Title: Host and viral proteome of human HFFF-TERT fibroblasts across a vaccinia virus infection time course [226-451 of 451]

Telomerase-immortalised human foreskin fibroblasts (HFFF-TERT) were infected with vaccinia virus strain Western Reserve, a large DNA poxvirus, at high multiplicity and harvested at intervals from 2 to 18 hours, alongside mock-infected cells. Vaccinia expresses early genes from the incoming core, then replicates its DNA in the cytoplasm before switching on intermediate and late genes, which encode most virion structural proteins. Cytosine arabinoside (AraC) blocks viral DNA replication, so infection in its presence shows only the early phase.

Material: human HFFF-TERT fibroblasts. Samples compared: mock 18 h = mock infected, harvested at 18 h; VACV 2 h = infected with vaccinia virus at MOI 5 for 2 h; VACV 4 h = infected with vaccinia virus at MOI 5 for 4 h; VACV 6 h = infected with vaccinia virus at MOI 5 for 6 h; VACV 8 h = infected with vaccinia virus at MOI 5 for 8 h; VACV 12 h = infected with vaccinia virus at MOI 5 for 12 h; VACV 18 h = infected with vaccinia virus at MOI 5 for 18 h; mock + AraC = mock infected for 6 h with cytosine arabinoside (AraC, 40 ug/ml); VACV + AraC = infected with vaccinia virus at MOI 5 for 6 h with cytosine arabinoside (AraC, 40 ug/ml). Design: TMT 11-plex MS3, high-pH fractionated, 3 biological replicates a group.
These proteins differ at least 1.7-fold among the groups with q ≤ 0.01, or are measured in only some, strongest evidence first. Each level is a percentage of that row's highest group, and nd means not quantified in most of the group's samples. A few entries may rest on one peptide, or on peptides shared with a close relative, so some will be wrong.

symbol,protein,organism,mock 18 h,VACV 2 h,VACV 4 h,VACV 6 h,VACV 8 h,VACV 12 h,VACV 18 h,mock + AraC,VACV + AraC
TNFRSF1A,Tumor necrosis factor receptor superfamily member 1A,Homo sapiens,100,84,77,69,62,43,35,82,70
FOXP1,Forkhead box protein P1,Homo sapiens,92,94,93,79,63,56,45,100,81
MRFAP1,MORF4 family-associated protein 1,Homo sapiens,77,100,81,78,45,28,21,90,77
IL6ST,Interleukin-6 receptor subunit beta,Homo sapiens,94,98,93,88,75,59,50,100,88
FST,Follistatin,Homo sapiens,84,82,92,82,66,53,45,100,96
TCHP,Trichoplein keratin filament-binding protein,Homo sapiens,94,98,71,51,46,41,37,100,57
VACWR173,Protein A47,Vaccinia virus,nd,50,99,85,85,100,95,nd,81
COL5A1,Collagen alpha-1(V) chain,Homo sapiens,100,88,83,76,70,54,38,85,81
CREB3L1,Cyclic AMP-responsive element-binding protein 3-like protein 1,Homo sapiens,100,86,70,53,39,32,36,87,46
EPHA4,Ephrin type-A receptor 4,Homo sapiens,100,83,66,64,48,39,34,81,59
MORF4L1,Mortality factor 4-like protein 1,Homo sapiens,90,100,93,80,60,46,43,94,86
EFEMP1,EGF-containing fibulin-like extracellular matrix protein 1,Homo sapiens,76,100,90,73,47,36,36,83,76
ATAD2,ATPase family AAA domain-containing protein 2,Homo sapiens,65,89,85,77,66,54,41,100,82
LOX,Protein-lysine 6-oxidase,Homo sapiens,74,100,99,86,60,41,30,91,93
CCN2,CCN family member 2,Homo sapiens,47,100,95,77,62,49,42,74,99
VANGL1,Vang-like protein 1,Homo sapiens,95,100,84,76,68,54,50,87,69
SDC1,Syndecan-1,Homo sapiens,84,80,73,52,48,46,39,100,62
EPHB4,Ephrin type-B receptor 4,Homo sapiens,100,87,76,65,57,51,47,89,65
EPHB2,Ephrin type-B receptor 2,Homo sapiens,98,100,90,74,59,50,42,96,72
RCAN1,Calcipressin-1,Homo sapiens,65,100,80,60,54,44,40,92,63
AHR,Aryl hydrocarbon receptor,Homo sapiens,100,73,68,67,58,40,37,78,71
ZNFX1,NFX1-type zinc finger-containing protein 1,Homo sapiens,95,100,84,73,61,51,45,96,84
CREBBP,CREB-binding protein,Homo sapiens,99,95,90,80,69,61,55,100,79
MTCL2,Microtubule cross-linking factor 2,Homo sapiens,100,95,94,85,72,58,49,99,82
FEM1B,Protein fem-1 homolog B,Homo sapiens,85,100,91,80,68,59,49,97,79
IFIT2,Interferon-induced protein with tetratricopeptide repeats 2,Homo sapiens,100,84,47,37,34,30,29,65,39
EFNB2,Ephrin-B2,Homo sapiens,85,90,89,72,63,59,47,100,73
ID1,DNA-binding protein inhibitor ID-1,Homo sapiens,37,100,64,46,33,24,17,55,51
TMEM168,Transmembrane protein 168,Homo sapiens,79,91,100,86,77,57,33,94,93
AXL,Tyrosine-protein kinase receptor UFO,Homo sapiens,100,90,82,75,66,53,43,98,76
APLP2,Amyloid beta precursor like protein 2,Homo sapiens,83,100,96,76,61,41,40,88,95
UBE2C,Ubiquitin-conjugating enzyme E2 C,Homo sapiens,72,100,89,66,58,45,36,74,64
TSEN34,tRNA-splicing endonuclease subunit Sen34,Homo sapiens,100,99,91,78,67,48,45,93,77
PHLDA2,Pleckstrin homology-like domain family A member 2,Homo sapiens,77,96,100,73,65,48,40,95,74
COL6A2,Collagen alpha-2(VI) chain,Homo sapiens,100,72,67,62,52,46,41,75,61
OLFML3,Olfactomedin-like protein 3,Homo sapiens,100,99,83,74,61,43,42,87,71
EPHA2,Ephrin type-A receptor 2,Homo sapiens,92,99,97,77,65,56,53,100,84
SLC39A6,Zinc transporter ZIP6,Homo sapiens,86,95,100,78,66,58,48,96,80
SOX6,Transcription factor SOX-6,Homo sapiens,95,100,97,84,65,51,47,93,87
IFITM3,Interferon-induced transmembrane protein 3,Homo sapiens,83,100,80,87,73,48,30,89,78
IGFBP6,Insulin-like growth factor-binding protein 6,Homo sapiens,96,100,81,64,55,44,44,93,65
GPC6,Glypican-6,Homo sapiens,100,84,77,75,65,60,55,87,71
MKRN2,E3 ubiquitin-protein ligase makorin-2,Homo sapiens,95,94,93,92,85,72,51,100,90
HIF1A,Hypoxia-inducible factor 1-alpha,Homo sapiens,71,63,62,69,50,26,39,64,100
RNF214,RING finger protein 214,Homo sapiens,100,94,91,87,79,64,56,95,83
IFFO1,Non-homologous end joining factor IFFO1,Homo sapiens,100,89,77,58,51,39,44,100,62
BNIP3,BCL2/adenovirus E1B 19 kDa protein-interacting protein 3,Homo sapiens,39,100,89,71,57,51,44,79,73
AR,Androgen receptor,Homo sapiens,90,75,64,61,34,39,19,100,53
FADS2,Acyl-CoA 6-desaturase,Homo sapiens,98,100,97,98,81,59,40,95,92
ETS2,Protein C-ets-2,Homo sapiens,43,81,87,100,85,59,45,53,100
SLC38A2,Sodium-coupled neutral amino acid symporter 2,Homo sapiens,66,100,97,88,71,52,46,74,93
TIMP2,Metalloproteinase inhibitor 2,Homo sapiens,83,82,90,77,58,47,48,79,100
SUSD5,Sushi domain-containing protein 5,Homo sapiens,98,97,95,76,75,58,45,100,79
HDAC4,Histone deacetylase 4,Homo sapiens,94,100,78,65,56,47,47,93,65
TCF3,Transcription factor E2-alpha,Homo sapiens,89,100,86,81,68,62,40,98,77
XPA,DNA repair protein complementing XP-A cells,Homo sapiens,100,82,78,80,69,45,38,81,65
SEMA5A,Semaphorin-5A,Homo sapiens,100,71,77,72,61,38,36,91,78
LAPTM4A,Lysosomal-associated transmembrane protein 4A,Homo sapiens,81,100,94,89,74,35,23,78,92
FER,Tyrosine-protein kinase Fer,Homo sapiens,100,96,80,67,57,55,50,94,64
MMP14,Matrix metalloproteinase-14,Homo sapiens,93,100,91,94,83,67,53,92,87
SDHAF2,"Succinate dehydrogenase assembly factor 2, mitochondrial",Homo sapiens,91,89,87,75,66,57,40,100,89
PPP1R8,Nuclear inhibitor of protein phosphatase 1,Homo sapiens,99,93,99,90,80,65,51,100,98
CLEC11A,C-type lectin domain family 11 member A,Homo sapiens,89,100,100,80,65,47,47,96,92
JUNB,Transcription factor JunB,Homo sapiens,52,90,100,84,80,79,75,77,94
LAMB2,Laminin subunit beta-2,Homo sapiens,100,100,97,97,90,64,46,98,99
FRMD4A,FERM domain-containing protein 4A,Homo sapiens,87,91,85,76,68,62,56,100,77
COL6A1,Collagen alpha-1(VI) chain,Homo sapiens,100,80,75,70,65,56,52,79,71
PHLDA3,Pleckstrin homology-like domain family A member 3,Homo sapiens,100,81,75,66,56,50,44,89,64
ALPK2,Alpha-protein kinase 2,Homo sapiens,100,95,91,80,72,61,50,89,79
USP1,Ubiquitin carboxyl-terminal hydrolase 1,Homo sapiens,73,87,91,91,75,51,36,100,87
CD248,Endosialin,Homo sapiens,98,94,85,72,64,53,50,100,70
SKP2,S-phase kinase-associated protein 2,Homo sapiens,74,100,87,76,61,53,39,96,72
FBLN1,Fibulin-1,Homo sapiens,100,81,71,66,58,51,47,81,63
SLIT2,Slit homolog 2 protein,Homo sapiens,100,87,78,65,51,43,45,85,65
TCEAL7,Transcription elongation factor A protein-like 7,Homo sapiens,100,69,77,68,66,49,41,92,81
DCN,Decorin,Homo sapiens,100,83,84,72,56,43,44,78,83
ASF1B,Histone chaperone ASF1B,Homo sapiens,58,66,63,41,45,36,29,100,55
NEO1,Neogenin,Homo sapiens,100,79,67,66,60,56,51,86,67
TMEM131L,Transmembrane protein 131-like,Homo sapiens,100,71,68,63,55,45,43,71,62
IFIT3,Interferon-induced protein with tetratricopeptide repeats 3,Homo sapiens,100,73,62,57,53,49,44,78,57
TSC22D3,TSC22 domain family protein 3,Homo sapiens,100,70,63,54,50,45,41,78,56
PRRX1,Paired mesoderm homeobox protein 1,Homo sapiens,100,76,83,68,64,53,47,93,72
PCDHGB5,Protocadherin gamma-B5,Homo sapiens,100,93,77,73,68,52,50,78,76
TXNIP,Thioredoxin-interacting protein,Homo sapiens,90,42,48,66,64,52,42,74,100
ZC3HAV1,Zinc finger CCCH-type antiviral protein 1,Homo sapiens,97,100,88,78,69,59,56,100,79
TRPC4AP,Short transient receptor potential channel 4-associated protein,Homo sapiens,100,74,67,50,40,23,23,91,49
SPOCK1,Testican-1,Homo sapiens,98,97,94,79,59,46,40,100,97
FGFR1,Fibroblast growth factor receptor 1,Homo sapiens,100,93,90,73,59,54,43,92,74
ARID5B,AT-rich interactive domain-containing protein 5B,Homo sapiens,100,100,83,66,57,47,37,94,68
CDH11,Cadherin-11,Homo sapiens,100,93,86,77,70,62,56,93,77
PAIP2,Polyadenylate-binding protein-interacting protein 2,Homo sapiens,100,95,90,87,78,59,53,93,94
CDKN1B,Cyclin-dependent kinase inhibitor 1B,Homo sapiens,80,49,49,68,79,74,100,49,79
PCOLCE,Procollagen C-endopeptidase enhancer 1,Homo sapiens,100,77,75,71,64,48,40,73,80
SIX2,Homeobox protein SIX2,Homo sapiens,100,73,64,62,50,39,34,79,61
ACAN,Aggrecan core protein,Homo sapiens,84,95,89,82,73,58,56,100,86
USP22,Ubiquitin carboxyl-terminal hydrolase 22,Homo sapiens,94,100,91,77,69,62,55,100,86
EPHB3,Ephrin type-B receptor 3,Homo sapiens,100,79,70,68,66,56,50,83,62
AMD1,S-adenosylmethionine decarboxylase proenzyme,Homo sapiens,63,85,85,76,68,56,47,100,74
LAMA4,Laminin subunit alpha-4,Homo sapiens,100,96,91,89,80,61,55,99,88
FBH1,F-box DNA helicase 1,Homo sapiens,98,95,93,82,69,68,49,100,85
NID1,Nidogen-1,Homo sapiens,87,100,92,87,76,57,56,90,89
JUN,Transcription factor Jun,Homo sapiens,48,64,83,84,79,94,100,55,87
CTSL,Procathepsin L,Homo sapiens,100,85,77,84,83,57,46,77,83
PDGFRA,Platelet-derived growth factor receptor alpha,Homo sapiens,100,78,80,75,73,60,48,70,77
RNF114,E3 ubiquitin-protein ligase RNF114,Homo sapiens,96,100,88,70,61,44,36,97,70
COL5A3,Collagen alpha-3(V) chain,Homo sapiens,100,56,58,59,54,36,29,75,55
LRRC42,Leucine-rich repeat-containing protein 42,Homo sapiens,91,100,93,77,70,51,37,92,81
HMGXB3,HMG domain-containing protein 3,Homo sapiens,81,82,70,68,56,59,45,100,67
CLEC3B,Tetranectin,Homo sapiens,51,60,62,61,72,85,100,48,59
KCTD20,BTB/POZ domain-containing protein KCTD20,Homo sapiens,76,100,92,83,68,52,51,96,77
DKK3,Dickkopf-related protein 3,Homo sapiens,90,100,81,70,59,33,23,81,75
ITGBL1,Integrin beta-like protein 1,Homo sapiens,92,92,98,86,73,57,51,100,94
TCF7L1,Transcription factor 7-like 1,Homo sapiens,100,88,87,80,67,57,52,93,75
ZNHIT6,Box C/D snoRNA protein 1,Homo sapiens,77,87,89,90,86,75,57,92,100
MLLT11,Protein AF1q,Homo sapiens,94,100,96,82,72,61,48,98,80
MAP3K6,Mitogen-activated protein kinase kinase kinase 6,Homo sapiens,94,95,91,81,69,60,51,100,77
COL2A1,Collagen alpha-1(II) chain,Homo sapiens,100,67,54,52,47,33,28,62,50
COL12A1,Collagen alpha-1(XII) chain,Homo sapiens,100,94,86,86,81,67,46,82,85
PNMA1,Paraneoplastic antigen Ma1,Homo sapiens,93,92,84,80,58,48,51,100,86
CRIPT,Cysteine-rich PDZ-binding protein,Homo sapiens,86,89,98,89,78,72,52,93,100
TNFRSF12A,Tumor necrosis factor receptor superfamily member 12A,Homo sapiens,52,77,91,87,86,69,63,76,100
ETS1,Protein C-ets-1,Homo sapiens,61,89,96,91,75,65,57,87,100
ELF2,ETS-related transcription factor Elf-2,Homo sapiens,100,86,78,74,60,61,56,92,75
TSPYL4,Testis-specific Y-encoded-like protein 4,Homo sapiens,100,87,79,64,57,58,52,93,62
CXCL12,Stromal cell-derived factor 1,Homo sapiens,100,75,75,72,66,56,56,85,80
ZFAND5,AN1-type zinc finger protein 5,Homo sapiens,88,100,84,83,65,40,35,85,75
HOXA13,Homeobox protein Hox-A13,Homo sapiens,100,85,71,72,67,58,52,82,67
CDH6,Cadherin-6,Homo sapiens,100,81,77,71,65,53,51,83,69
CCND1,G1/S-specific cyclin-D1,Homo sapiens,84,100,100,83,70,56,46,96,95
ATP6AP2,Renin receptor,Homo sapiens,90,100,93,82,67,48,39,92,85
CCDC85B,Coiled-coil domain-containing protein 85B,Homo sapiens,100,73,68,71,58,51,49,80,62
HLA-C,"HLA class I histocompatibility antigen, C alpha chain",Homo sapiens,100,99,92,88,72,63,51,93,88
SQLE,Squalene monooxygenase,Homo sapiens,100,49,48,52,51,48,47,55,51
LRP12,Low-density lipoprotein receptor-related protein 12,Homo sapiens,49,72,88,91,69,56,46,70,100
PPP1R15B,Protein phosphatase 1 regulatory subunit 15B,Homo sapiens,79,78,81,70,52,61,62,100,77
OPG060,Protein OPG060,Vaccinia virus,nd,40,68,100,91,96,95,nd,62
LAYN,Layilin,Homo sapiens,96,100,71,80,79,52,45,83,71
NTN4,Netrin-4,Homo sapiens,85,98,94,94,87,66,56,89,100
GABARAPL2,Gamma-aminobutyric acid receptor-associated protein-like 2,Homo sapiens,75,100,96,86,80,69,57,93,93
PLIN2,Perilipin-2,Homo sapiens,36,100,86,75,70,65,58,71,73
SLIT3,Slit homolog 3 protein,Homo sapiens,100,84,88,77,68,55,57,96,79
LRRC17,Leucine-rich repeat-containing protein 17,Homo sapiens,100,55,53,55,54,46,52,54,55
SIVA1,Apoptosis regulatory protein Siva,Homo sapiens,97,94,88,75,67,63,54,100,86
PRNP,Major prion protein,Homo sapiens,93,100,67,83,80,50,38,74,65
NCKAP5L,Nck-associated protein 5-like,Homo sapiens,84,90,80,67,62,51,46,100,67
NCOA4,Nuclear receptor coactivator 4,Homo sapiens,91,100,77,62,54,49,48,82,69
SHKBP1,SH3KBP1-binding protein 1,Homo sapiens,100,92,70,80,67,61,47,90,67
L1CAM,Neural cell adhesion molecule L1,Homo sapiens,98,99,100,91,81,66,57,96,91
PAM,Peptidyl-glycine alpha-amidating monooxygenase,Homo sapiens,76,100,87,80,67,42,51,82,82
TYMS,Thymidylate synthase,Homo sapiens,76,96,100,93,83,72,57,100,97
PJA2,E3 ubiquitin-protein ligase Praja-2,Homo sapiens,100,90,95,80,66,51,49,96,82
FPGS,"Folylpolyglutamate synthase, mitochondrial",Homo sapiens,78,89,89,73,68,59,51,100,77
ZFPM2,Zinc finger protein ZFPM2,Homo sapiens,81,94,100,86,81,65,55,95,91
CBX6,Chromobox protein homolog 6,Homo sapiens,100,100,72,59,52,38,34,97,53
FDFT1,Squalene synthase,Homo sapiens,100,41,42,43,42,43,44,48,43
TRIAP1,TP53-regulated inhibitor of apoptosis 1,Homo sapiens,88,94,93,94,83,71,48,99,100
ZFP36L1,mRNA decay activator protein ZFP36L1,Homo sapiens,100,78,82,65,57,62,61,86,71
IGFBP3,Insulin-like growth factor-binding protein 3,Homo sapiens,80,100,96,78,62,55,61,97,96
SQSTM1,Sequestosome-1,Homo sapiens,91,60,65,61,53,50,45,100,63
LOXL2,Lysyl oxidase homolog 2,Homo sapiens,92,100,98,95,80,62,56,95,93
KLHDC2,Kelch domain-containing protein 2,Homo sapiens,93,97,100,88,81,56,48,87,91
MCL1,Induced myeloid leukemia cell differentiation protein Mcl-1,Homo sapiens,94,96,98,84,66,57,63,100,92
SDC2,Syndecan-2,Homo sapiens,98,100,74,75,70,53,43,87,72
PHC1,Polyhomeotic-like protein 1,Homo sapiens,100,81,76,74,62,57,58,88,67
C1R,Complement C1r subcomponent,Homo sapiens,85,100,79,70,55,46,44,86,70
C6orf89,Bombesin receptor-activated protein C6orf89,Homo sapiens,88,100,92,85,83,64,55,90,90
FAM32A,Protein FAM32A,Homo sapiens,84,92,97,72,70,59,54,100,83
ID3,DNA-binding protein inhibitor ID-3,Homo sapiens,41,100,60,58,45,41,32,64,49
MLPH,Melanophilin,Homo sapiens,73,85,83,68,58,59,49,100,69
PLAT,Tissue-type plasminogen activator,Homo sapiens,76,100,94,87,70,60,56,93,86
COA5,Cytochrome c oxidase assembly factor 5,Homo sapiens,100,84,76,80,79,57,45,76,77
QSOX1,Sulfhydryl oxidase 1,Homo sapiens,86,100,91,71,53,45,45,92,72
ATAD2B,ATPase family AAA domain-containing protein 2B,Homo sapiens,87,100,68,78,68,44,33,88,67
DCAF15,DDB1- and CUL4-associated factor 15,Homo sapiens,79,81,70,55,52,52,43,100,60
KCTD13,BTB/POZ domain-containing adapter for CUL3-mediated RhoA degradation protein 1,Homo sapiens,76,100,81,82,77,55,59,83,72
YY1AP1,YY1-associated protein 1,Homo sapiens,100,87,66,64,66,51,61,85,64
MT2A,Metallothionein-2,Homo sapiens,91,88,92,72,67,57,45,100,74
UBE2S,Ubiquitin-conjugating enzyme E2 S,Homo sapiens,67,91,100,84,77,58,54,86,88
BRIP1,Fanconi anemia group J protein,Homo sapiens,86,100,92,84,68,56,47,98,82
ASB8,Ankyrin repeat and SOCS box protein 8,Homo sapiens,100,87,84,70,64,55,59,92,73
ELL2,RNA polymerase II elongation factor ELL2,Homo sapiens,52,100,79,62,54,48,45,73,66
GEM,GTP-binding protein GEM,Homo sapiens,55,49,64,77,76,88,100,55,75
DENND4C,DENN domain-containing protein 4C,Homo sapiens,98,91,74,51,43,46,42,100,54
ZBTB33,Transcriptional regulator Kaiso,Homo sapiens,95,95,100,87,76,70,58,97,98
ZFP36L2,mRNA decay activator protein ZFP36L2,Homo sapiens,85,91,85,73,61,52,48,100,76
HMG20B,SWI/SNF-related matrix-associated actin-dependent regulator of chromatin subfamily E member 1-related,Homo sapiens,100,96,79,83,75,60,48,85,74
ITGB1BP1,Integrin beta-1-binding protein 1,Homo sapiens,96,95,86,80,73,70,57,100,81
ORC6,Origin recognition complex subunit 6,Homo sapiens,65,78,96,82,69,61,49,92,100
HMCN1,Hemicentin-1,Homo sapiens,44,52,58,45,67,100,70,53,44
FAM168B,Myelin-associated neurite-outgrowth inhibitor,Homo sapiens,94,100,81,84,72,57,43,96,88
CEBPD,CCAAT/enhancer-binding protein delta,Homo sapiens,58,100,67,61,53,60,65,61,57
PXDC1,PX domain-containing protein 1,Homo sapiens,74,85,96,88,88,76,56,98,100
SERINC1,Serine incorporator 1,Homo sapiens,83,95,93,97,94,67,54,83,100
TMEM119,Transmembrane protein 119,Homo sapiens,100,69,72,68,64,61,57,76,71
OPG134,Intermediate transcription factor 3 small subunit,Vaccinia virus,nd,43,63,91,100,93,88,nd,92
MAP3K11,Mitogen-activated protein kinase kinase kinase 11,Homo sapiens,94,88,81,79,75,69,57,100,74
TSPYL1,Testis-specific Y-encoded-like protein 1,Homo sapiens,90,96,90,69,58,51,54,100,74
CPEB4,Cytoplasmic polyadenylation element-binding protein 4,Homo sapiens,51,66,74,75,78,90,100,75,86
MYBL1,Myb-related protein A,Homo sapiens,71,82,78,78,77,79,57,100,90
CHCHD5,Coiled-coil-helix-coiled-coil-helix domain-containing protein 5,Homo sapiens,97,95,100,88,86,78,48,88,92
B2M,Beta-2-microglobulin,Homo sapiens,94,100,94,94,78,65,49,99,95
LOXL3,Lysyl oxidase homolog 3,Homo sapiens,92,100,86,89,75,68,54,88,88
SVEP1,"Sushi, von Willebrand factor type A, EGF and pentraxin domain-containing protein 1",Homo sapiens,100,95,97,94,78,65,55,96,88
TTC8,Tetratricopeptide repeat protein 8,Homo sapiens,98,90,81,71,76,73,54,100,81
SOX13,Transcription factor SOX-13,Homo sapiens,100,97,83,83,72,69,55,93,81
PCGF2,Polycomb group RING finger protein 2,Homo sapiens,97,98,97,90,85,73,57,100,93
CTSV,Cathepsin L2,Homo sapiens,91,100,91,88,90,70,55,88,90
DYNC2I2,Cytoplasmic dynein 2 intermediate chain 2,Homo sapiens,100,93,95,88,76,71,56,96,84
FYN,Tyrosine-protein kinase Fyn,Homo sapiens,100,89,71,96,84,65,57,81,70
TCEAL4,Transcription elongation factor A protein-like 4,Homo sapiens,93,92,93,81,73,61,53,100,84
SPOP,Speckle-type POZ protein,Homo sapiens,83,100,85,74,62,60,56,95,76
COX17,Cytochrome c oxidase copper chaperone,Homo sapiens,73,79,99,79,73,82,57,98,100
KIF20A,Kinesin-like protein KIF20A,Homo sapiens,92,100,86,80,72,64,57,73,77
MKX,Homeobox protein Mohawk,Homo sapiens,91,100,72,70,66,63,47,88,67
BCKDK,Branched-chain alpha-ketoacid dehydrogenase kinase,Homo sapiens,100,88,91,87,76,65,48,93,84
ETNK1,Ethanolamine kinase 1,Homo sapiens,80,92,95,100,98,72,56,87,95
RRM2,Ribonucleoside-diphosphate reductase subunit M2,Homo sapiens,52,72,79,75,75,73,64,100,90
CD82,CD82 antigen,Homo sapiens,83,92,92,83,78,66,55,100,91
TIMELESS,Protein timeless homolog,Homo sapiens,90,100,96,89,83,77,58,100,90
UGCG,Ceramide glucosyltransferase,Homo sapiens,76,100,71,73,66,55,58,76,65
ZBTB17,Zinc finger and BTB domain-containing protein 17,Homo sapiens,100,83,85,82,74,55,59,88,76
LDB1,LIM domain-binding protein 1,Homo sapiens,100,90,89,83,71,76,55,92,78
RPS6KC1,Ribosomal protein S6 kinase delta-1,Homo sapiens,94,85,89,74,71,61,57,100,80
RRP36,Ribosomal RNA processing protein 36 homolog,Homo sapiens,91,84,88,84,77,60,57,100,85
TBX3,T-box transcription factor TBX3,Homo sapiens,100,79,87,83,77,65,56,85,84
NPRL3,GATOR1 complex protein NPRL3,Homo sapiens,93,91,86,83,68,58,65,100,73